== Protein levels in mouse Eml4-Alk variant 1 lung tumour cells treated with alectinib, brigatinib or lorlatinib ==

Cell lines were derived from mouse lung adenocarcinomas driven by Eml4-Alk variant 1, the fusion oncogene found in a subset of human lung cancers. Each line was treated with DMSO vehicle or with one of three clinical ALK tyrosine kinase inhibitors. Alectinib and lorlatinib are selective ALK inhibitors. Brigatinib also inhibits ALK, with a broader kinase profile.

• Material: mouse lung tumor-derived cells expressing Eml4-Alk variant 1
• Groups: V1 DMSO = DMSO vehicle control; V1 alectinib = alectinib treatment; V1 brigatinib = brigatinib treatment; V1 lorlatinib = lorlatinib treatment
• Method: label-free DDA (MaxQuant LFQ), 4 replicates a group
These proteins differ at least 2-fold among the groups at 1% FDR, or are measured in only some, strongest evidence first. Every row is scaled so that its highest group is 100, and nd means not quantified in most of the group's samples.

Gene,Description,V1 DMSO,V1 alectinib,V1 brigatinib,V1 lorlatinib
Set,Protein SET,100,10,22,16
Cald1,Caldesmon 1,18,48,88,100
Tagln2,Transgelin-2,18,80,53,100
Cnn3,Calponin-3,20,44,87,100
Serpinh1,Serpin H1,10,78,37,100
Anp32a,Acidic leucine-rich nuclear phosphoprotein 32 family member A,100,12,26,24
Cfdp1,Craniofacial development protein 1,100,12,27,23
Myl12a,"Myosin, light chain 12A, regulatory, non-sarcomeric",19,100,97,78
Gsn,Gelsolin,11,46,100,71
Anxa1,Annexin A1,29,100,67,92
Pfkm,"ATP-dependent 6-phosphofructokinase, muscle type",23,69,100,43
Tfrc,Transferrin receptor protein 1,100,29,39,52
Mrto4,mRNA turnover protein 4 homolog,100,31,35,41
Nolc1,Nucleolar and coiled-body phosphoprotein 1,100,42,27,44
Casp3,Caspase-3,100,32,29,31
Cast,Calpastatin,25,100,100,84
Capg,Macrophage-capping protein,45,32,100,42
Dpysl3,Dihydropyrimidinase-related protein 3,19,36,82,100
Anp32b,Acidic leucine-rich nuclear phosphoprotein 32 family member B,100,22,27,31
Wasf2,Actin-binding protein WASF2,100,28,50,41
Ebna1bp2,Probable rRNA-processing protein EBP2,100,32,27,41
Srrm2,Serine/arginine repetitive matrix protein 2,100,25,43,50
Fasn,Fatty acid synthase,100,39,60,53
Cyb5r3,NADH-cytochrome b5 reductase 3,38,60,100,53
Wbp11,WW domain-binding protein 11,100,37,37,42
Ccn1,CCN family member 1,45,27,44,100
Aatf,Protein AATF,100,65,29,40
Ppm1g,Protein phosphatase 1G,100,46,55,49
Fscn1,Fascin,27,79,72,100
Pdlim7,PDZ and LIM domain protein 7,32,36,59,100
Msn,Moesin,59,39,83,100
Ttll12,Tubulin--tyrosine ligase-like protein 12,37,84,100,76
Lgals1,Galectin-1,30,56,98,100
Srsf11,Serine and arginine-rich splicing factor 11,100,34,50,48
Nap1l4,Nucleosome assembly protein 1-like 4,100,32,50,45
Prps2,Ribose-phosphate pyrophosphokinase 2,39,85,100,69
Eif5,Eukaryotic translation initiation factor 5,100,37,50,60
Pabpc4,Polyadenylate-binding protein,100,41,33,78
Hist1h2ap/Hist1h2ao/Hist1h2an/…,Histone H2A type 1-P,39,100,58,59
Bsg,Basigin,100,42,54,43
Ehd4,EH domain-containing protein 4,100,38,63,57
Isyna1,Inositol-3-phosphate synthase 1,90,44,100,82
Usp9x,Ubiquitin carboxyl-terminal hydrolase 9X,43,46,100,68
Acot9/Acot10,"Acyl-coenzyme A thioesterase 9, mitochondrial",43,67,100,79
Nampt,Nicotinamide phosphoribosyltransferase,66,100,45,48
Mtrex,Exosome RNA helicase MTR4,100,92,44,76
Cavin1,Caveolae-associated protein 1,42,84,100,73
Pfkl,"ATP-dependent 6-phosphofructokinase, liver type",89,100,47,62
Ap2a2,AP-2 complex subunit alpha-2,46,93,99,100
Gtpbp4,GTP-binding protein 4,100,68,43,59
Tkt,Transketolase,100,48,46,44
Tcea1,Transcription elongation factor A protein 1,45,100,64,61
Slc16a1,Monocarboxylate transporter 1,100,52,49,45
Anxa2,Annexin A2,100,47,72,55
Luc7l2,Putative RNA-binding protein Luc7-like 2,100,47,73,68
Macroh2a1,Core histone macro-H2A.1,100,51,48,66
Plod3,Multifunctional procollagen lysine hydroxylase and glycosyltransferase LH3,53,56,47,100

Vehicle-treated cells have the highest levels of nucleolar ribosome-biogenesis factors (Nolc1, Mrto4, Ebna1bp2, Aatf), transferrin receptor and fatty acid synthase, which fits reduced growth signalling once ALK is blocked. Inhibitor-treated cells instead show more actin-binding and contractile proteins such as caldesmon, transgelin-2 and calponin-3. The replicates are separate tumour-derived lines, so some variation reflects differences between the original tumours.